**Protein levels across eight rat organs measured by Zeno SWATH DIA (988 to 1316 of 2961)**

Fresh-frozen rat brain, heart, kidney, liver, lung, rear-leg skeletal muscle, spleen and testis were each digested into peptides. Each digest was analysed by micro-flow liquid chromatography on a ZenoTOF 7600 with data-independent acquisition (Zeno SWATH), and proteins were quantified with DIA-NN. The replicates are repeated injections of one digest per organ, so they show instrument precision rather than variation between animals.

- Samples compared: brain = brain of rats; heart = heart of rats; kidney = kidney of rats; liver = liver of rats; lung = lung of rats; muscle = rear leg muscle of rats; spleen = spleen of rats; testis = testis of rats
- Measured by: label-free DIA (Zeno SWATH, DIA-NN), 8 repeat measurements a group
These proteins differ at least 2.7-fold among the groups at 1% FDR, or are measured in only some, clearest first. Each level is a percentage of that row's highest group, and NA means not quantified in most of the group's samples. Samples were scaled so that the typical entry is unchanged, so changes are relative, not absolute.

gene_name	name	brain	heart	kidney	liver	lung	muscle	spleen	testis
Srprb	Signal recognition particle receptor subunit beta	11	29	25	100	18	44	25	57
Cbr4	3-oxoacyl-[acyl-carrier-protein] reductase	12	66	66	100	7	18	8	34
Tuba1c	Tubulin alpha-1C chain	100	14	25	17	42	11	34	50
Abi1	Abl interactor 1	100	11	19	13	35	11	39	8
Tpm3	Tropomyosin alpha-3 chain	22	9	24	23	32	12	100	10
Edc4	Enhancer of mRNA-decapping protein 4	21	19	18	15	29	11	42	100
H2ac18	Histone H2A type 2-A	12	31	19	21	18	18	100	12
Cul5	Cullin-5	63	38	21	12	31	92	26	100
Cacybp	Calcyclin-binding protein	41	12	25	29	25	23	38	100
Hspa5	Endoplasmic reticulum chaperone BiP	12	20	22	100	19	12	29	42
Tcea1	Transcription elongation factor A protein 1	12	12	20	17	22	NA	100	30
Hnrnpf	Heterogeneous nuclear ribonucleoprotein F	12	18	38	34	48	12	100	81
Ptgr2	Prostaglandin reductase 2	21	100	43	30	16	53	12	25
Ank3	Ankyrin-3	100	33	74	12	20	33	40	12
Pdia6	Protein disulfide-isomerase A6	12	13	19	100	31	12	30	39
Nckap1	Nck-associated protein 1	100	NA	10	5	24	NA	5	5
Synj2bp	Synaptojanin-2-binding protein	37	100	77	86	15	54	12	26
Nptn	Neuroplastin	100	3	5	3	9	4	4	2
Rala	Ras-related protein Ral-A	100	35	30	12	38	13	18	24
Mesd	LRP chaperone MESD	16	NA	26	18	22	15	12	100
Opa1	Dynamin-like GTPase OPA1, mitochondrial	93	100	42	33	12	35	13	16
Timm21	Mitochondrial import inner membrane translocase subunit Tim21	14	100	32	10	9	46	NA	9
Impa2	Inositol monophosphatase 2	NA	100	43	6	6	15	14	NA
Lmnb1	Lamin-B1	13	23	21	12	63	19	100	20
Dstn	Destrin	39	25	53	45	100	12	56	40
Myl9	Myosin regulatory light polypeptide 9	13	15	25	12	86	12	100	21
Wdr77	Methylosome protein WDR77	36	20	15	11	14	51	25	100
Clpx	ATP-dependent clpX-like chaperone, mitochondrial	13	56	74	100	12	30	20	23
C1qbp	Complement component 1 Q subcomponent-binding protein, mitochondrial	63	100	52	46	16	36	44	12
Lin7c	Protein lin-7 homolog C	100	25	52	24	43	18	13	12
Prkaca	cAMP-dependent protein kinase catalytic subunit alpha	100	36	12	12	36	45	12	54
Dpys	Dihydropyrimidinase	NA	NA	14	100	1	NA	NA	NA
Capns1	Calpain small subunit 1	29	26	27	12	100	56	42	13
Wbp2	WW domain-binding protein 2	100	27	10	9	26	NA	16	30
Pmpcb	Mitochondrial-processing peptidase subunit beta	31	100	68	67	12	56	22	74
Nap1l1	Nucleosome assembly protein 1-like 1	43	12	17	12	60	14	79	100
Blvra	Biliverdin reductase A	25	13	100	26	31	17	93	12
Rras	Ras-related protein R-Ras	49	30	38	16	100	12	25	25
Dynll1	Dynein light chain 1, cytoplasmic	100	26	19	12	30	37	20	74
Safb	Scaffold attachment factor B1	30	32	35	30	32	12	100	84
Map2k1	Dual specificity mitogen-activated protein kinase kinase 1	100	13	15	15	23	32	15	12
Rab6a	Ras-related protein Rab-6A	100	12	27	21	49	19	23	44
Dbi	Acyl-CoA-binding protein	31	64	50	100	12	47	14	55
Cfl1	Cofilin-1	100	22	34	17	44	12	96	30
Hnrnpm	Heterogeneous nuclear ribonucleoprotein M	18	28	33	40	41	12	100	69
Ppp2r2a	Serine/threonine-protein phosphatase 2A 55 kDa regulatory subunit B alpha isoform	100	37	23	12	30	55	21	25
Pkn1	Serine/threonine-protein kinase N1	15	21	27	10	86	16	100	48
Myl6	Myosin light polypeptide 6	14	26	38	27	83	12	100	16
Nap1l4	Nucleosome assembly protein 1-like 4	59	54	26	12	42	80	57	100
Gstt1	Glutathione S-transferase theta-1	NA	NA	100	72	19	NA	12	21
Epn1	Epsin-1	100	17	21	21	19	NA	26	12
Snu13	NHP2-like protein 1	12	17	21	24	30	14	100	31
Mapk3	Mitogen-activated protein kinase 3	84	29	32	12	91	17	27	100
Tmem11	Transmembrane protein 11, mitochondrial	99	62	33	20	19	100	12	27
Pygl	Glycogen phosphorylase, liver form	1	18	6	100	6	63	6	4
Hsd17b8	(3R)-3-hydroxyacyl-CoA dehydrogenase	16	93	61	100	8	17	10	38
Mecp2	Methyl-CpG-binding protein 2	62	80	50	23	100	32	78	12
Mtdh	Protein LYRIC	29	25	33	100	27	54	36	13
Ugt1a6	UDP-glucuronosyltransferase 1A6	NA	NA	47	100	7	NA	5	27
Cds2	Phosphatidate cytidylyltransferase 2	100	20	10	5	33	NA	11	11
Myo5a	Unconventional myosin-Va	100	NA	6	NA	6	NA	6	3
Fabp1	Fatty acid-binding protein, liver	NA	NA	NA	100	<1	3	NA	NA
Ddah2	Putative hydrolase DDAH2	84	54	52	5	100	22	44	51
Epm2a	Laforin	19	39	NA	17	5	100	NA	15
Mtarc2	Mitochondrial amidoxime reducing component 2	47	15	100	84	14	17	13	44
Hacl1	2-hydroxyacyl-CoA lyase 1	5	2	15	100	3	NA	1	13
Pcyox1	Prenylcysteine oxidase 1	100	12	23	37	34	77	24	24
Lrpprc	Leucine-rich PPR motif-containing protein, mitochondrial	56	100	81	38	13	80	19	43
Cul3	Cullin-3	54	13	18	13	21	23	18	100
Apex1	DNA repair nuclease/redox regulator APEX1	38	10	39	17	42	17	100	53
H1-0	Histone H1.0	25	58	76	30	100	40	39	13
Gkap1	G kinase-anchoring protein 1	NA	NA	2	6	NA	NA	5	100
Ociad1	OCIA domain-containing protein 1	44	100	36	60	14	38	13	26
Dpyd	Dihydropyrimidine dehydrogenase [NADP(+)]	6	NA	10	100	6	NA	6	2
Calm1/Calm2/Calm3	Calmodulin-1	100	19	16	13	40	30	45	51
Edf1	Endothelial differentiation-related factor 1	13	21	31	58	21	57	100	18
Mob4	MOB-like protein phocein	100	31	22	13	47	33	38	22
Banf1	Barrier-to-autointegration factor	13	36	29	13	51	100	79	54
Dbnl	Drebrin-like protein	33	17	22	18	23	NA	100	13
Nup50	Nuclear pore complex protein Nup50	10	NA	18	19	14	NA	59	100
Adap2	Arf-GAP with dual PH domain-containing protein 2	100	NA	13	10	6	NA	13	NA
Otc	Ornithine transcarbamylase, mitochondrial	NA	NA	NA	100	<1	NA	2	NA
Arpc1a	Actin-related protein 2/3 complex subunit 1A	100	14	23	17	24	16	16	13
Impdh2	Inosine-5'-monophosphate dehydrogenase 2	17	33	13	13	40	24	100	34
Hbb	Hemoglobin subunit beta-1	13	100	18	28	57	30	80	13
Sh3glb1	Endophilin-B1	32	63	18	13	59	41	46	100
Anp32a	Acidic leucine-rich nuclear phosphoprotein 32 family member A	24	28	36	30	41	13	100	19
Nfs1	Cysteine desulfurase	34	81	100	60	13	35	20	34
Rnpep	Aminopeptidase B	51	23	27	13	24	16	20	100
Mgll	Monoglyceride lipase	56	15	100	28	15	15	13	32
Mlycd	Malonyl-CoA decarboxylase, mitochondrial	19	100	50	96	18	42	NA	12
Macroh2a1	Core histone macro-H2A.1	21	16	37	26	57	13	100	15
Ppt1	Palmitoyl-protein thioesterase 1	47	NA	13	14	21	NA	33	100
Ssrp1	FACT complex subunit SSRP1	16	NA	21	13	37	NA	100	84
Lmna	Prelamin-A/C	13	78	39	26	100	52	45	17
Dynlt1	Dynein light chain Tctex-type 1	5	7	14	NA	22	NA	13	100
Mbnl2	Muscleblind-like protein 2	21	45	36	32	57	38	100	13
Rmdn3	Regulator of microtubule dynamics protein 3	41	13	66	100	16	NA	21	26
Vdac2	Non-selective voltage-gated ion channel VDAC2	57	100	33	19	13	59	14	57
Pycr3	Pyrroline-5-carboxylate reductase 3	43	29	57	100	22	44	48	13
Ptges3	Prostaglandin E synthase 3	30	17	25	38	24	13	36	100
Wdr7	WD repeat-containing protein 7	100	NA	7	NA	8	NA	6	9
Acot1	Acyl-coenzyme A thioesterase 1	2	NA	100	NA	NA	NA	NA	29
Clu	Clusterin	27	66	16	16	31	14	19	100
Bag1	BAG family molecular chaperone regulator 1	6	19	18	17	28	NA	33	100
Tp53i11	Tumor protein p53-inducible protein 11	76	NA	7	13	100	NA	41	NA
Cyp27a1	Sterol 26-hydroxylase, mitochondrial	NA	NA	5	100	9	NA	NA	7
Ntmt1	N-terminal Xaa-Pro-Lys N-methyltransferase 1	12	24	100	NA	18	85	12	28
Cadm1	Cell adhesion molecule 1	100	NA	NA	NA	52	NA	8	45
Cpped1	Serine/threonine-protein phosphatase CPPED1	13	31	65	100	20	37	19	19
Actr1a	Alpha-centractin	100	28	28	14	44	23	23	56
Ceacam1	Cell adhesion molecule CEACAM1	NA	NA	6	100	44	NA	7	NA
Spata18	Mitochondria-eating protein	NA	NA	NA	NA	4	NA	NA	100
Timm8b	Mitochondrial import inner membrane translocase subunit Tim8 B	47	100	66	61	NA	33	9	47
Cyb5b	Cytochrome b5 type B	60	100	90	61	24	23	14	37
Myo5b	Unconventional myosin-Vb	31	12	32	7	100	15	12	14
Lrrc57	Leucine-rich repeat-containing protein 57	100	17	18	13	40	NA	21	23
Gdpd1	Lysophospholipase D GDPD1	100	24	8	29	16	NA	NA	87
Rac1	Ras-related C3 botulinum toxin substrate 1	100	28	31	20	66	29	64	14
Ggact	Gamma-glutamylaminecyclotransferase	20	17	67	100	13	NA	22	55
Jam3	Junctional adhesion molecule C	100	21	6	NA	10	NA	13	33
Esam	Endothelial cell-selective adhesion molecule	5	18	9	NA	100	NA	10	15
Cxadr	Coxsackievirus and adenovirus receptor homolog	25	100	17	57	44	NA	25	13
Sumo2	Small ubiquitin-related modifier 2	22	24	23	18	28	14	100	42
Ca2	Carbonic anhydrase 2	83	51	88	20	87	17	100	14
Rab31	Ras-related protein Rab-31	100	28	17	10	48	NA	29	58
Actr2	Actin-related protein 2	87	19	40	26	60	14	100	17
Ptpn6	Tyrosine-protein phosphatase non-receptor type 6	NA	NA	9	10	20	NA	100	3
Glrx3	Glutaredoxin-3	22	29	24	26	14	41	27	100
Septin9	Septin-9	100	26	49	46	89	14	96	67
Klc1	Kinesin light chain 1	100	32	25	12	49	31	31	41
Fmo1	Flavin-containing monooxygenase 1	2	12	66	100	63	NA	NA	1
Tubb4b	Tubulin beta-4B chain	100	21	20	14	26	20	22	38
Pacsin2	Protein kinase C and casein kinase substrate in neurons 2 protein	31	100	83	34	49	14	30	14
Tcp1	T-complex protein 1 subunit alpha	33	14	26	33	23	23	32	100
Srsf2	Serine/arginine-rich splicing factor 2	30	26	50	51	54	14	100	78
Spr	Sepiapterin reductase	16	42	61	100	16	14	43	35
Hmgb1	High mobility group protein B1	14	37	40	28	70	16	100	23
Capza1	F-actin-capping protein subunit alpha-1	25	30	27	21	49	14	100	46
Matr3	Matrin-3	66	22	25	26	24	14	37	100
Enoph1	Enolase-phosphatase E1	100	NA	9	10	20	NA	18	31
Slc29a1	Equilibrative nucleoside transporter 1	NA	NA	4	5	100	NA	NA	21
Hsbp1	Heat shock factor-binding protein 1	100	23	33	14	55	NA	35	68
Ppp5c	Serine/threonine-protein phosphatase 5	79	31	22	14	20	39	18	100
Rab5a	Ras-related protein Rab-5A	100	14	46	19	65	19	21	32
Crtc2	CREB-regulated transcription coactivator 2	9	20	3	2	5	100	3	1
Phb2	Prohibitin-2	56	69	57	100	20	40	14	31
Lgmn	Legumain	NA	5	100	12	9	NA	17	9
Gsto1	Glutathione S-transferase omega-1	77	34	87	100	14	49	32	40
Gmps	GMP synthase [glutamine-hydrolyzing]	21	26	19	20	14	23	29	100
Isoc1	Isochorismatase domain-containing protein 1	27	37	71	100	14	26	18	34
Cmpk1	UMP-CMP kinase	57	38	89	100	36	29	58	15
Dctn1	Dynactin subunit 1	100	31	32	15	45	24	28	50
Arsb	Arylsulfatase B	64	12	100	49	19	NA	37	17
Lin7a	Protein lin-7 homolog A	100	NA	NA	22	5	NA	NA	13
Dync1li2	Cytoplasmic dynein 1 light intermediate chain 2	100	37	18	15	55	17	24	69
Calb2	Calretinin	12	100	14	NA	NA	34	NA	8
Bag6	Large proline-rich protein BAG6	26	24	15	16	15	17	22	100
Ada	Adenosine deaminase	NA	39	27	13	30	29	100	42
P16391	RT1 class I histocompatibility antigen, AA alpha chain	NA	15	15	32	78	NA	100	21
Stx7	Syntaxin-7	56	24	66	15	35	NA	100	18
Uggt1	UDP-glucose:glycoprotein glucosyltransferase 1	27	15	27	100	36	18	45	27
Ilf2	Interleukin enhancer-binding factor 2	39	NA	23	11	27	12	28	100
Pdcd4	Programmed cell death protein 4	8	12	15	8	27	NA	100	65
Gsk3b	Glycogen synthase kinase-3 beta	100	59	14	NA	30	37	22	17
Rap1b	Ras-related protein Rap-1b	64	24	39	19	100	15	75	32
App	Amyloid-beta precursor protein	100	NA	23	NA	47	NA	14	9
Cct4	T-complex protein 1 subunit delta	34	15	27	34	23	25	34	100
Ppp1cb	Serine/threonine-protein phosphatase PP1-beta catalytic subunit	100	43	29	15	57	78	26	60
Srsf5	Serine/arginine-rich splicing factor 5	19	15	24	27	37	15	65	100
Cadm4	Cell adhesion molecule 4	100	NA	NA	NA	NA	NA	5	NA
Csnk1a1	Casein kinase I isoform alpha	31	18	23	11	31	24	12	100
Aspa	Aspartoacylase	21	NA	100	7	6	NA	8	2
Ndufaf4	NADH dehydrogenase [ubiquinone] 1 alpha subcomplex assembly factor 4	52	100	48	34	7	49	16	16
Pafah1b2	Platelet-activating factor acetylhydrolase IB subunit alpha2	100	20	30	15	43	16	31	87
Kifbp	KIF-binding protein	17	63	8	9	100	NA	86	11
Eif4a3	Eukaryotic initiation factor 4A-III	29	20	36	27	51	15	52	100
Inpp5d	Phosphatidylinositol 3,4,5-trisphosphate 5-phosphatase 1	4	3	8	NA	13	7	100	NA
Mpp2	MAGUK p55 subfamily member 2	100	NA	15	10	19	NA	NA	18
Tnni3	Troponin I, cardiac muscle	<1	100	NA	NA	NA	NA	NA	NA
Sorbs2	Sorbin and SH3 domain-containing protein 2	23	100	12	19	8	11	47	8
Fkbp1a	Peptidyl-prolyl cis-trans isomerase FKBP1A	100	68	15	27	48	65	26	37
Emb	Embigin	48	15	43	NA	16	NA	79	100
Esd	S-formylglutathione hydrolase	29	60	78	100	21	53	25	15
Hsd17b12	Very-long-chain 3-oxoacyl-CoA reductase	100	NA	32	78	38	16	15	60
Dync1li1	Cytoplasmic dynein 1 light intermediate chain 1	100	41	46	15	46	42	34	43
G6pdx	Glucose-6-phosphate 1-dehydrogenase	62	15	31	18	69	NA	100	25
Xylb	Xylulose kinase	NA	NA	100	85	8	NA	NA	8
Msrb1	Methionine-R-sulfoxide reductase B1	4	NA	54	14	NA	100	6	NA
Psmb10	Proteasome subunit beta type-10	NA	8	6	18	40	6	100	12
Lztfl1	Leucine zipper transcription factor-like protein 1	12	NA	28	NA	9	NA	9	100
Lgals3	Galectin-3	NA	15	18	21	83	18	100	87
Uqcc2	Ubiquinol-cytochrome-c reductase complex assembly factor 2	48	100	25	35	19	89	12	26
Prdx5	Peroxiredoxin-5, mitochondrial	56	94	75	100	21	63	18	16
Ssr4	Translocon-associated protein subunit delta	15	12	21	100	42	25	22	20
Arl1	ADP-ribosylation factor-like protein 1	41	16	52	38	57	19	16	100
Ppp1ca	Serine/threonine-protein phosphatase PP1-alpha catalytic subunit	100	16	33	17	64	30	53	26
Ncl	Nucleolin	24	20	34	44	43	16	100	58
Dmgdh	Dimethylglycine dehydrogenase, mitochondrial	1	NA	25	100	3	NA	NA	<1
Tm9sf2	Transmembrane 9 superfamily member 2	26	12	34	38	35	NA	11	100
Dnm3	Dynamin-3	100	7	19	9	16	8	18	31
Prdx1	Peroxiredoxin-1	16	24	49	100	25	21	36	35
Mrpl11	Large ribosomal subunit protein uL11m	25	100	59	42	12	42	18	28
Maob	Amine oxidase [flavin-containing] B	25	100	4	90	19	NA	NA	4
Hnrnpc	Heterogeneous nuclear ribonucleoprotein C	38	28	52	49	58	16	100	77
Gmpr	GMP reductase 1	31	82	5	NA	12	100	13	16
Mrpl38	Large ribosomal subunit protein mL38	30	100	61	45	11	57	23	26
Top2a	DNA topoisomerase 2-alpha	22	NA	23	16	64	NA	82	100
Rogdi	Protein rogdi homolog	100	NA	8	NA	5	NA	NA	7
Pafah1b1	Platelet-activating factor acetylhydrolase IB subunit alpha	100	22	25	16	38	22	23	64
Stxbp2	Syntaxin-binding protein 2	NA	NA	100	14	48	NA	63	27
Sod1	Superoxide dismutase [Cu-Zn]	18	49	57	100	16	16	34	20
Aco1	Cytoplasmic aconitate hydratase	19	22	100	82	16	20	18	20
Otub1	Ubiquitin thioesterase OTUB1	100	21	23	16	21	20	21	45
Adi1	Acireductone dioxygenase	16	16	44	100	19	23	17	16
Celf2	CUGBP Elav-like family member 2	100	25	6	NA	31	29	98	26
Cpt1a	Carnitine O-palmitoyltransferase 1, liver isoform	31	42	74	100	23	NA	13	39
Ssb	Lupus La protein homolog	35	16	40	31	55	21	60	100
Ehd1	EH domain-containing protein 1	19	57	52	16	100	27	20	24
Atad3a	ATPase family AAA domain-containing protein 3A	97	66	87	100	16	39	26	39
Tor1aip2	Torsin-1A-interacting protein 2	10	NA	35	100	28	NA	17	36
Dr1	Protein Dr1	7	NA	10	6	16	NA	32	100
Pak1	Serine/threonine-protein kinase PAK 1	100	NA	4	2	NA	NA	7	NA
Arhgef7	Rho guanine nucleotide exchange factor 7	100	41	35	16	88	23	49	72
Nudc	Nuclear migration protein nudC	39	16	22	37	27	16	43	100
Rab14	Ras-related protein Rab-14	100	20	47	27	63	16	29	46
Cd74	H-2 class II histocompatibility antigen gamma chain	NA	NA	6	4	12	NA	100	NA
Lipa	Lysosomal acid lipase/cholesteryl ester hydrolase	NA	NA	16	100	46	NA	63	8
Mgp	Matrix Gla protein	NA	40	55	NA	100	NA	9	39
Capza2	F-actin-capping protein subunit alpha-2	74	44	27	20	38	100	43	16
Actb/Actg1	Actin, cytoplasmic 1	44	16	44	28	59	16	100	25
Chp1	Calcineurin B homologous protein 1	74	21	100	18	25	48	22	15
Col5a1	Collagen alpha-1(V) chain	12	100	14	5	39	85	22	40
Prpsap2	Phosphoribosyl pyrophosphate synthase-associated protein 2	100	22	39	26	24	16	69	86
Slc8a2	Sodium/calcium exchanger 2	100	NA	NA	NA	NA	NA	NA	2
Bzw2	eIF5-mimic protein 1	13	100	15	12	17	63	32	20
Ufl1	E3 UFM1-protein ligase 1	20	14	24	65	25	19	26	100
Kank2	KN motif and ankyrin repeat domain-containing protein 2	13	56	13	14	100	NA	38	10
GLTP	Glycolipid transfer protein	100	NA	5	NA	18	NA	10	6
Hnrnpu	Heterogeneous nuclear ribonucleoprotein U	32	30	42	38	59	16	100	66
Mrpl40	Large ribosomal subunit protein mL40	24	100	42	37	12	52	36	16
Arl8b	ADP-ribosylation factor-like protein 8B	100	25	41	16	52	22	32	51
Esyt1	Extended synaptotagmin-1	17	24	16	23	100	19	80	35
Prdx6	Peroxiredoxin-6	28	43	43	62	100	18	16	40
Prkag1	5'-AMP-activated protein kinase subunit gamma-1	34	59	57	64	54	100	29	14
Aass	Alpha-aminoadipic semialdehyde synthase, mitochondrial	2	NA	100	100	NA	NA	NA	2
Fam136a	Protein FAM136A	33	48	32	100	14	NA	30	74
Txn2	Thioredoxin, mitochondrial	50	100	96	88	16	82	28	21
Dmac2l	ATP synthase subunit s, mitochondrial	36	100	35	24	10	33	NA	58
Tecr	Very-long-chain enoyl-CoA reductase	39	21	16	100	17	70	22	36
Ik	Protein Red	13	18	24	30	30	NA	100	49
Atxn10	Ataxin-10	39	20	19	14	26	16	15	100
Atox1	Copper transport protein ATOX1	26	32	42	100	24	17	91	34
Fam151a	Protein FAM151A	NA	NA	100	NA	5	NA	NA	NA
Ambp	Protein AMBP	NA	43	100	55	37	NA	17	16
Pacs1	Phosphofurin acidic cluster sorting protein 1	100	12	11	NA	19	NA	17	29
Nat8	N-acetyltransferase 8	NA	NA	100	33	NA	NA	NA	14
Tpr	Nucleoprotein TPR	20	26	30	27	35	16	100	30
Nup210	Nuclear pore membrane glycoprotein 210	23	NA	26	37	51	NA	100	17
Syt1	Synaptotagmin-1	100	NA	NA	NA	NA	1	<1	1
Cttn	Src substrate cortactin	100	38	80	61	73	17	44	41
Fnbp1	Formin-binding protein 1	58	NA	21	6	38	NA	100	6
Arhgef1	Rho guanine nucleotide exchange factor 1	12	NA	14	14	75	NA	100	16
Lypla1	Acyl-protein thioesterase 1	20	73	100	79	27	64	17	43
Crmp1	Dihydropyrimidinase-related protein 1	100	NA	NA	NA	NA	NA	NA	<1
Pgd	6-phosphogluconate dehydrogenase, decarboxylating	32	19	58	100	59	17	53	37
Gnas	Guanine nucleotide-binding protein G(s) subunit alpha isoforms short	100	49	56	25	64	35	36	17
Rheb	GTP-binding protein Rheb	100	13	24	16	37	15	19	35
Eno1	Alpha-enolase	67	67	100	40	17	62	30	29
Rbm8a	RNA-binding protein 8A	23	21	38	33	56	17	78	100
Cask	Peripheral plasma membrane protein CASK	100	NA	20	16	16	NA	9	4
Vars1	Valine--tRNA ligase	34	31	17	43	25	45	34	100
Glo1	Lactoylglutathione lyase	43	42	20	30	17	100	27	25
Prkra	Interferon-inducible double-stranded RNA-dependent protein kinase activator A	21	23	44	17	23	NA	30	100
Agt	Angiotensinogen	21	100	79	69	71	43	17	60
Kif1c	Kinesin-like protein KIF1C	NA	86	13	15	34	54	100	NA
Pfn1	Profilin-1	17	17	26	26	41	19	100	21
Ddx39b	Spliceosome RNA helicase Ddx39b	30	17	35	26	52	22	62	100
Smc1a	Structural maintenance of chromosomes protein 1A	13	24	29	21	50	20	100	11
Mrpl41	Large ribosomal subunit protein mL41	22	100	46	39	NA	24	18	16
Wasf1	Actin-binding protein WASF1	100	NA	NA	NA	NA	NA	NA	4
Cmas	N-acylneuraminate cytidylyltransferase	66	14	60	100	48	NA	32	84
Enpp6	Glycerophosphocholine cholinephosphodiesterase ENPP6	100	NA	20	NA	NA	NA	3	NA
Smpx	Small muscular protein	NA	100	NA	NA	NA	38	NA	8
F13a1	Coagulation factor XIII A chain	NA	41	10	5	25	38	100	15
Rpl29	Large ribosomal subunit protein eL29	12	30	23	100	17	24	72	21
Coro7	Coronin-7	39	17	40	21	47	22	100	37
Spryd4	SPRY domain-containing protein 4	47	100	53	77	17	81	13	59
Atad1	Outer mitochondrial transmembrane helix translocase	70	100	50	27	19	65	17	60
Ddx25	ATP-dependent RNA helicase DDX25	15	NA	100	11	18	22	19	82
Taldo1	Transaldolase	54	20	100	80	82	18	95	27
Ppp1r9b	Neurabin-2	100	17	10	8	21	NA	29	15
Phb1	Prohibitin 1	48	100	53	99	18	37	18	24
Sec22b	Vesicle-trafficking protein SEC22b	72	18	38	100	58	33	46	88
Pon2	Serum paraoxonase/arylesterase 2	39	13	24	100	79	17	33	12
Cd99l2	CD99 antigen-like protein 2	100	NA	11	8	10	NA	5	10
Mob1a	MOB kinase activator 1A	29	23	36	14	100	32	100	56
Psmb6	Proteasome subunit beta type-6	51	45	52	62	26	69	18	100
Ube2i	SUMO-conjugating enzyme UBC9	34	18	35	30	57	21	100	81
Stbd1	Starch-binding domain-containing protein 1	NA	4	NA	55	2	100	NA	NA
Psmb9	Proteasome subunit beta type-9	NA	9	16	42	74	NA	100	21
Tmed9	Transmembrane emp24 domain-containing protein 9	18	21	32	100	46	26	41	39
M6pr	Cation-dependent mannose-6-phosphate receptor	32	19	33	62	76	NA	100	18
Mtpn	Myotrophin	100	18	30	39	45	18	71	60
Flot1	Flotillin-1	71	100	41	20	64	47	52	18
Impa1	Inositol monophosphatase 1	100	23	41	18	58	41	63	75
Sncg	Gamma-synuclein	26	44	40	NA	NA	100	15	99
Mark2	Serine/threonine-protein kinase MARK2	100	NA	20	8	25	NA	18	32
Snrpb	Small nuclear ribonucleoprotein-associated protein B	30	15	34	24	49	13	63	100
Cct2	T-complex protein 1 subunit beta	34	18	28	35	25	27	39	100
Tmed10	Transmembrane emp24 domain-containing protein 10	18	19	41	100	38	28	41	55
Rps21	Small ribosomal subunit protein eS21	18	44	38	100	27	37	95	28
Cttnbp2	Cortactin-binding protein 2	100	NA	15	NA	66	NA	69	7
Arf6	ADP-ribosylation factor 6	92	10	56	60	100	16	35	33
Syn2	Synapsin-2	100	2	NA	NA	NA	4	2	4
Cast	Calpastatin	18	60	30	88	59	36	100	21
Nudt21	Cleavage and polyadenylation specificity factor subunit 5	52	18	43	22	65	19	71	100
Acsm5	Acyl-coenzyme A synthetase ACSM5, mitochondrial	13	31	15	100	6	11	11	10
Lamp1	Lysosome-associated membrane glycoprotein 1	21	26	100	33	62	18	62	64
Recql	ATP-dependent DNA helicase Q1	4	NA	6	5	11	20	11	100
Tpp1	Tripeptidyl-peptidase 1	18	25	62	54	35	22	100	35
Naxd	ATP-dependent (S)-NAD(P)H-hydrate dehydratase	62	42	34	100	37	39	18	57
Hnrnpd	Heterogeneous nuclear ribonucleoprotein D0	40	23	32	29	46	18	100	61
Lyrm7	Complex III assembly factor LYRM7	15	100	44	9	NA	28	NA	37
Hnrnpa3	Heterogeneous nuclear ribonucleoprotein A3	35	25	43	48	59	18	100	67
Flot2	Flotillin-2	100	94	58	18	95	60	55	19
Lonp2	Lon protease homolog 2, peroxisomal	NA	NA	26	100	5	NA	NA	10
Akr1b7	Aldo-keto reductase family 1 member B7	39	74	53	17	15	56	6	100
Acsl5	Long-chain-fatty-acid--CoA ligase 5	7	41	8	100	23	38	6	4